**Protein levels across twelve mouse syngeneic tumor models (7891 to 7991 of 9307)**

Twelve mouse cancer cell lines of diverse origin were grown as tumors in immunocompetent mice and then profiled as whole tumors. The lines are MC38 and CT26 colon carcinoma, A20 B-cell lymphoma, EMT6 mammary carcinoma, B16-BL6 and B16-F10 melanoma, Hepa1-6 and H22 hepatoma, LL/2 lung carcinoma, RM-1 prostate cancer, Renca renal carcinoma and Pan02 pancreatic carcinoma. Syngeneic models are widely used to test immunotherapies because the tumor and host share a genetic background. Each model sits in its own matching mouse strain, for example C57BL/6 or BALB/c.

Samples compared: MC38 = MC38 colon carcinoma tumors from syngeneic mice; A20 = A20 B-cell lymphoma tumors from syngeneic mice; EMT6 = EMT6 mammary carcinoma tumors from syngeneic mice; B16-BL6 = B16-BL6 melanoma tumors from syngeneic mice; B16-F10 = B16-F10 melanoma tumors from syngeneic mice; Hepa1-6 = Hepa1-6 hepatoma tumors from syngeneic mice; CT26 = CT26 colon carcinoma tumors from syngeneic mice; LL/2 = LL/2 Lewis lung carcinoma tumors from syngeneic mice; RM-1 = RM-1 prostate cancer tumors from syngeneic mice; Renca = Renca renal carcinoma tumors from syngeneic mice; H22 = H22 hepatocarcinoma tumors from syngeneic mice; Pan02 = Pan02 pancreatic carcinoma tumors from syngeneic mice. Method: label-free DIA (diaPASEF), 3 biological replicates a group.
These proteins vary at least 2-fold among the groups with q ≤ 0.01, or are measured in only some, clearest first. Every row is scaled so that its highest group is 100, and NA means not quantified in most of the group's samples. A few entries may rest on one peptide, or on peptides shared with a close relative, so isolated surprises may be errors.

| Gene | Name | MC38 | A20 | EMT6 | B16-BL6 | B16-F10 | Hepa1-6 | CT26 | LL/2 | RM-1 | Renca | H22 | Pan02 |
| --- | --- | --- | --- | --- | --- | --- | --- | --- | --- | --- | --- | --- | --- |
| Ndor1 | NADPH-dependent diflavin oxidoreductase 1 | 53 | 96 | 72 | 31 | 54 | 95 | 73 | 51 | 47 | 77 | 100 | 59 |
| Cdc5l | Cell division cycle 5-like protein | 55 | 85 | 58 | 59 | 73 | 61 | 65 | 73 | 100 | 52 | 62 | 48 |
| Vkorc1l1 | Vitamin K epoxide reductase complex subunit 1-like protein 1 | 73 | 80 | 53 | 77 | 88 | 51 | 100 | 59 | 41 | 44 | 53 | 66 |
| Slc10a7 | Sodium/bile acid cotransporter 7 | 100 | 74 | 73 | 82 | 87 | 41 | 61 | 85 | 63 | 57 | 32 | 73 |
| Uba1 | Ubiquitin-like modifier-activating enzyme 1 | 67 | 60 | 68 | 70 | 46 | 92 | 84 | 93 | 82 | 57 | 73 | 100 |
| Wnt5a/Wnt5b | Protein Wnt-5a | 20 | NA | 57 | 26 | NA | 59 | 26 | 100 | 22 | 18 | 89 | 59 |
| Pdcd1 | Programmed cell death protein 1 | 91 | 100 | 54 | 36 | 69 | 42 | 45 | 51 | 24 | 17 | 19 | 99 |
| Tfpt | TCF3 fusion partner homolog | 75 | 100 | 35 | 55 | 59 | 47 | 55 | 57 | 53 | 34 | 46 | 59 |
| Lman2 | Vesicular integral-membrane protein VIP36 | 40 | 67 | 86 | 78 | 100 | 54 | 97 | 69 | 62 | 75 | 94 | 62 |
| Uros | Uroporphyrinogen-III synthase | 100 | 94 | 64 | 79 | 59 | 95 | 61 | 55 | 51 | 80 | 48 | 92 |
| Nsun7 | Putative methyltransferase NSUN7 | 61 | 55 | 40 | 67 | 20 | 37 | 25 | 34 | 17 | 32 | 36 | 100 |
| Dnajc18 | DnaJ homolog subfamily C member 18 | 47 | NA | NA | 28 | 32 | NA | 20 | 100 | 12 | NA | NA | 23 |
| Cit | Citron Rho-interacting kinase | 76 | 98 | 100 | 49 | 50 | 49 | 89 | 63 | 61 | 49 | 69 | 68 |
| Eya3 | Protein phosphatase EYA3 | 87 | 100 | 77 | 48 | 48 | 83 | 69 | 82 | 97 | 55 | 80 | 62 |
| Phkb | Phosphorylase b kinase regulatory subunit beta | 46 | 58 | 73 | 90 | 76 | 55 | 79 | 50 | 42 | 100 | 64 | 96 |
| Brpf1 | Peregrin | 46 | 100 | 51 | 77 | 71 | 56 | 69 | 50 | 64 | 44 | 70 | 41 |
| Sec22a | Vesicle-trafficking protein SEC22a | 59 | 43 | 55 | 63 | 85 | 64 | 65 | 70 | 65 | 100 | 30 | 54 |
| Irgm1 | Immunity-related GTPase family M protein 1 | 100 | 33 | 44 | 44 | 44 | 58 | 52 | 49 | 65 | 33 | 33 | 79 |
| Ssu72 | RNA polymerase II subunit A C-terminal domain phosphatase SSU72 | 51 | 100 | 54 | 51 | 52 | 51 | 49 | 58 | 78 | 59 | 57 | 57 |
| Mllt3 | Protein AF-9 | 46 | 39 | 63 | 37 | 38 | 54 | 77 | 100 | 56 | 68 | 49 | 76 |
| Relch | RAB11-binding protein RELCH | 89 | 46 | 68 | 84 | 57 | 78 | 75 | 77 | 56 | 84 | 81 | 100 |
| Trmt44 | Probable tRNA (uracil-O(2)-)-methyltransferase | 56 | 72 | 92 | 58 | 41 | 60 | 100 | 39 | 54 | 58 | 75 | 56 |
| Pmpcb | Mitochondrial-processing peptidase subunit beta | 84 | 98 | 63 | 81 | 91 | 57 | 91 | 94 | 77 | 90 | 100 | 49 |
| Wdr20 | WD repeat-containing protein 20 | 74 | 78 | 81 | 95 | 100 | 62 | 66 | 72 | 47 | 82 | 64 | 92 |
| Men1 | Menin | 47 | 100 | 49 | 51 | 61 | 63 | 63 | 57 | 74 | 40 | 69 | 55 |
| Bahd1 | Bromo adjacent homology domain-containing 1 protein | 52 | 71 | 48 | 41 | 39 | 100 | 51 | 80 | 63 | 46 | 99 | 48 |
| Rnf14 | E3 ubiquitin-protein ligase RNF14 | 65 | 56 | 77 | 67 | 47 | 78 | 73 | 50 | 75 | 83 | 100 | 71 |
| Atxn7l3b | Ataxin-7-like protein 3B | 91 | 81 | 44 | 91 | 43 | 100 | 80 | 59 | 86 | 51 | 59 | 64 |
| Med13 | Mediator of RNA polymerase II transcription subunit 13 | 86 | 97 | 84 | 99 | 96 | 92 | 78 | 100 | 93 | 82 | 43 | 91 |
| Enpp7 | Ectonucleotide pyrophosphatase/phosphodiesterase family member 7 | 30 | 33 | 40 | 60 | 51 | 32 | 80 | 33 | 44 | 100 | 87 | 28 |
| Nbn | Nibrin | 74 | 100 | 60 | 64 | 85 | 49 | 82 | 81 | 96 | 71 | 81 | 60 |
| Ttc4 | Tetratricopeptide repeat protein 4 | 78 | 88 | 74 | 86 | 73 | 90 | 45 | 100 | 84 | 62 | 58 | 66 |
| Rxrg | Retinoic acid receptor RXR-gamma | 40 | 57 | 58 | 29 | NA | 100 | 49 | 78 | 98 | 19 | 26 | 65 |
| Rfng | Beta-1,3-N-acetylglucosaminyltransferase radical fringe | 31 | 22 | NA | 60 | 100 | NA | NA | 33 | 16 | 28 | NA | NA |
| Sdhb | Succinate dehydrogenase [ubiquinone] iron-sulfur subunit, mitochondrial | 45 | 38 | 57 | 69 | 100 | 48 | 84 | 48 | 48 | 61 | 98 | 51 |
| Fam120b | Constitutive coactivator of peroxisome proliferator-activated receptor gamma | 50 | 57 | 57 | 42 | 52 | 60 | 69 | 47 | 100 | 91 | 61 | 71 |
| Plekhh1 | Pleckstrin homology domain-containing family H member 1 | 37 | 29 | 79 | 27 | 15 | 55 | 40 | 34 | 38 | 41 | 100 | 51 |
| Dapp1 | Dual adapter for phosphotyrosine and 3-phosphotyrosine and 3-phosphoinositide | 53 | 100 | 37 | 44 | 37 | 64 | 38 | 42 | 32 | 76 | 52 | 49 |
| Flt4 | Vascular endothelial growth factor receptor 3 | 52 | 25 | 61 | 45 | 61 | 100 | 48 | 43 | 30 | 42 | 47 | 56 |
| Tlr4 | Toll-like receptor 4 | 61 | 57 | 45 | 71 | 92 | 42 | 64 | 69 | 46 | 100 | 36 | 50 |
| Fancg | Fanconi anemia group G protein homolog | 58 | 84 | NA | 59 | 63 | 40 | 49 | 47 | 25 | 39 | 100 | 34 |
| Pcgf5 | Polycomb group RING finger protein 5 | 100 | 68 | 56 | 38 | 36 | 69 | 72 | 73 | 58 | 63 | 78 | 72 |
| Mief2 | Mitochondrial dynamics protein MID49 | 51 | 69 | 45 | 33 | 100 | 20 | NA | 50 | 18 | NA | 82 | NA |
| Ssh1 | Protein phosphatase Slingshot homolog 1 | 50 | 45 | 83 | 57 | 55 | 65 | 69 | 60 | 100 | 62 | 54 | 70 |
| Kirrel3 | Kin of IRRE-like protein 3 | NA | NA | 22 | NA | NA | NA | NA | NA | NA | NA | NA | 100 |
| Fancl | E3 ubiquitin-protein ligase FANCL | 60 | 45 | 34 | 35 | 28 | 35 | 46 | 55 | 31 | 34 | 100 | 34 |
| Zcrb1 | Zinc finger CCHC-type and RNA-binding motif-containing protein 1 | 30 | 100 | 52 | 56 | 82 | 24 | 53 | 47 | 86 | 90 | 87 | 41 |
| Tor1aip1 | Torsin-1A-interacting protein 1 | 44 | 100 | 60 | 57 | 68 | 37 | 61 | 82 | 80 | 48 | 63 | 73 |
| Bmal1 | Basic helix-loop-helix ARNT-like protein 1 | 67 | 33 | 57 | 60 | 65 | 58 | 100 | 48 | 64 | 85 | 61 | 65 |
| Abca5 | Cholesterol transporter ABCA5 | 94 | 74 | 40 | 72 | 62 | 100 | 37 | NA | 75 | 31 | 48 | 46 |
| Cachd1 | VWFA and cache domain-containing protein 1 | 100 | NA | 27 | 23 | 30 | 34 | NA | NA | 40 | NA | NA | 26 |
| Eif3i | Eukaryotic translation initiation factor 3 subunit I | 59 | 81 | 81 | 63 | 50 | 80 | 65 | 65 | 66 | 64 | 100 | 62 |
| Sema5a | Semaphorin-5A | 22 | NA | NA | NA | NA | NA | 100 | 21 | NA | NA | NA | 35 |
| Arhgap12 | Rho GTPase-activating protein 12 | 66 | 61 | 62 | 74 | 46 | 72 | 53 | 55 | 50 | 100 | 64 | 67 |
| Gpr108 | Protein GPR108 | 80 | 58 | 56 | 68 | 89 | 38 | 68 | 65 | 42 | 100 | 61 | 70 |
| Lto1 | Protein LTO1 homolog | 50 | 100 | 30 | 31 | 46 | 60 | 41 | 27 | 30 | 43 | 76 | 34 |
| Apc | Adenomatous polyposis coli protein | 48 | 37 | 47 | 76 | 100 | 66 | 57 | 37 | 37 | 51 | 36 | 64 |
| Cbfa2t2 | Protein CBFA2T2 | 39 | 100 | 43 | 42 | 55 | 57 | 42 | 60 | 89 | 37 | 44 | 39 |
| Hoxd8 | Homeobox protein Hox-D8 | 42 | NA | NA | NA | NA | NA | NA | 100 | 43 | 81 | 25 | 31 |
| Maea | E3 ubiquitin-protein transferase MAEA | 71 | 44 | 67 | 67 | 52 | 85 | 92 | 77 | 71 | 100 | 62 | 74 |
| Jam2 | Junctional adhesion molecule B | 24 | 22 | 57 | 44 | 37 | 38 | 47 | 100 | NA | NA | 22 | 28 |
| Tada3 | Transcriptional adapter 3 | 48 | 93 | 62 | 68 | 81 | 74 | 79 | 78 | 100 | 55 | 87 | 63 |
| Ndc80 | Kinetochore protein NDC80 homolog | 53 | 79 | 59 | 54 | 55 | 46 | 100 | 85 | 79 | 62 | 99 | 45 |
| Tmem258 | Dolichyl-diphosphooligosaccharide--protein glycosyltransferase subunit TMEM258 | 57 | 50 | 64 | 77 | 100 | 32 | 47 | 41 | 34 | 60 | 48 | 55 |
| Ssbp2 | Single-stranded DNA-binding protein 2 | 40 | 19 | 50 | 54 | 36 | NA | 65 | NA | NA | 68 | 57 | 100 |
| Snrpf | Small nuclear ribonucleoprotein F | 75 | 100 | 50 | 53 | 76 | 64 | 66 | 68 | 66 | 40 | 93 | 61 |
| Enkd1 | Enkurin domain-containing protein 1 | 60 | 100 | 42 | 30 | 45 | 25 | 55 | 48 | 27 | 53 | 64 | 22 |
| Styk1 | Tyrosine-protein kinase STYK1 | 20 | NA | NA | NA | NA | 25 | 82 | 100 | 52 | NA | 30 | 77 |
| Setx | Probable helicase senataxin | 59 | 86 | 52 | 44 | 66 | 75 | 76 | 81 | 100 | 51 | 92 | 60 |
| Sdcbp2 | Syntenin-2 | NA | NA | NA | NA | NA | 100 | NA | NA | 20 | NA | NA | NA |
| Gse1 | Genetic suppressor element 1 | 37 | 86 | 79 | 49 | 39 | 79 | 52 | 71 | 100 | 55 | 53 | 81 |
| Tlr5 | Toll-like receptor 5 | 49 | 39 | 70 | 81 | 53 | 34 | 48 | 46 | 63 | 100 | 89 | 26 |
| Marchf6 | E3 ubiquitin-protein ligase MARCHF6 | 61 | 62 | 42 | 72 | 100 | 50 | 48 | 72 | 58 | 42 | 38 | 52 |
| Bmp4 | Bone morphogenetic protein 4 | NA | NA | 29 | NA | NA | 17 | NA | NA | NA | NA | 56 | 100 |
| Rad9a | Cell cycle checkpoint control protein RAD9A | 100 | 87 | 46 | 30 | 30 | 94 | 57 | 50 | 58 | 51 | 56 | 83 |
| Pik3r1 | Phosphatidylinositol 3-kinase regulatory subunit alpha | 63 | 91 | 79 | 47 | 56 | 94 | 52 | 62 | 58 | 67 | 100 | 88 |
| Haus1 | HAUS augmin-like complex subunit 1 | 78 | 89 | 48 | 72 | 68 | 51 | 69 | 70 | 58 | 56 | 100 | 51 |
| Elk3 | ETS domain-containing protein Elk-3 | 40 | 27 | 72 | 47 | 49 | 45 | 100 | 78 | 76 | 41 | 53 | 64 |
| Aqp11 | Aquaporin-11 | 16 | NA | NA | 20 | 39 | 100 | NA | 37 | NA | NA | NA | NA |
| Srd5a3 | Polyprenal reductase | 63 | 86 | 62 | 63 | 68 | 34 | 96 | 100 | 56 | 60 | 45 | 84 |
| B3galt4 | Beta-1,3-galactosyltransferase 4 | 100 | 48 | 37 | 26 | 59 | 30 | 40 | 29 | 37 | 24 | 67 | 60 |
| Usp22 | Ubiquitin carboxyl-terminal hydrolase 22 | 93 | 68 | 68 | 52 | 37 | 100 | 48 | 54 | 76 | 43 | 80 | 71 |
| Brix1 | Ribosome biogenesis protein BRX1 homolog | 71 | 93 | 72 | 62 | 84 | 64 | 76 | 93 | 100 | 38 | 53 | 37 |
| Scaf4 | SR-related and CTD-associated factor 4 | 55 | 69 | 41 | 85 | 64 | 100 | 58 | 61 | 80 | 64 | 69 | 47 |
| St3gal3 | CMP-N-acetylneuraminate-beta-1,4-galactoside alpha-2,3-sialyltransferase | NA | 34 | 53 | 63 | 100 | 24 | 31 | 20 | 69 | 43 | NA | 36 |
| Q9CR55 | UPF0547 protein C16orf87 homolog | 16 | 26 | 39 | 20 | 22 | 30 | 24 | 23 | 42 | 29 | 100 | 14 |
| Bltp1 | Bridge-like lipid transfer protein family member 1 | 45 | 60 | 50 | 79 | 100 | 51 | 61 | 88 | 51 | 54 | 63 | 50 |
| Wdsub1 | WD repeat, SAM and U-box domain-containing protein 1 | 43 | 49 | 100 | 98 | 63 | 59 | 65 | 91 | 68 | 98 | 40 | 83 |
| Zbtb33 | Transcriptional regulator Kaiso | 59 | 100 | 40 | 73 | 89 | 58 | 44 | 88 | 55 | 41 | 61 | 60 |
| Znhit3 | Zinc finger HIT domain-containing protein 3 | 52 | 100 | 59 | 46 | 45 | 63 | 78 | 72 | 55 | 44 | 82 | 56 |
| Bmp2k | BMP-2-inducible protein kinase | 52 | 100 | 62 | 54 | 50 | 63 | 81 | 49 | 85 | 68 | 92 | 69 |
| Zfpl1 | Zinc finger protein-like 1 | 82 | 41 | 68 | 61 | 75 | 62 | 100 | 63 | 67 | 56 | 46 | 75 |
| Flrt3 | Leucine-rich repeat transmembrane protein FLRT3 | NA | 36 | 100 | 56 | 33 | 37 | 32 | 16 | 27 | 24 | 26 | 27 |
| Mrgpra2b | Mas-related G-protein coupled receptor member A2B | NA | NA | 64 | NA | NA | NA | 48 | 22 | NA | 44 | 100 | NA |
| Ccnb2 | G2/mitotic-specific cyclin-B2 | 58 | 59 | 45 | 55 | 46 | 33 | 62 | 100 | 49 | 46 | 86 | 32 |
| Snrpb | Small nuclear ribonucleoprotein-associated protein B | 68 | 100 | 63 | 53 | 76 | 64 | 69 | 69 | 80 | 48 | 78 | 61 |
| St13 | Hsc70-interacting protein | 52 | 45 | 70 | 94 | 53 | 48 | 58 | 49 | 59 | 100 | 55 | 75 |
| Nelfcd | Negative elongation factor D | 87 | 89 | 68 | 50 | 47 | 81 | 95 | 100 | 70 | 60 | 87 | 76 |
| Sart1 | U4/U6.U5 tri-snRNP-associated protein 1 | 65 | 92 | 44 | 59 | 60 | 60 | 72 | 74 | 100 | 54 | 68 | 46 |
| Cisd2 | CDGSH iron-sulfur domain-containing protein 2 | 72 | 81 | 38 | 66 | 88 | 47 | 100 | 62 | 68 | 57 | 49 | 66 |
| Bak1 | Bcl-2 homologous antagonist/killer | 100 | 59 | 73 | 69 | 93 | 40 | 61 | 74 | 59 | 67 | 41 | 49 |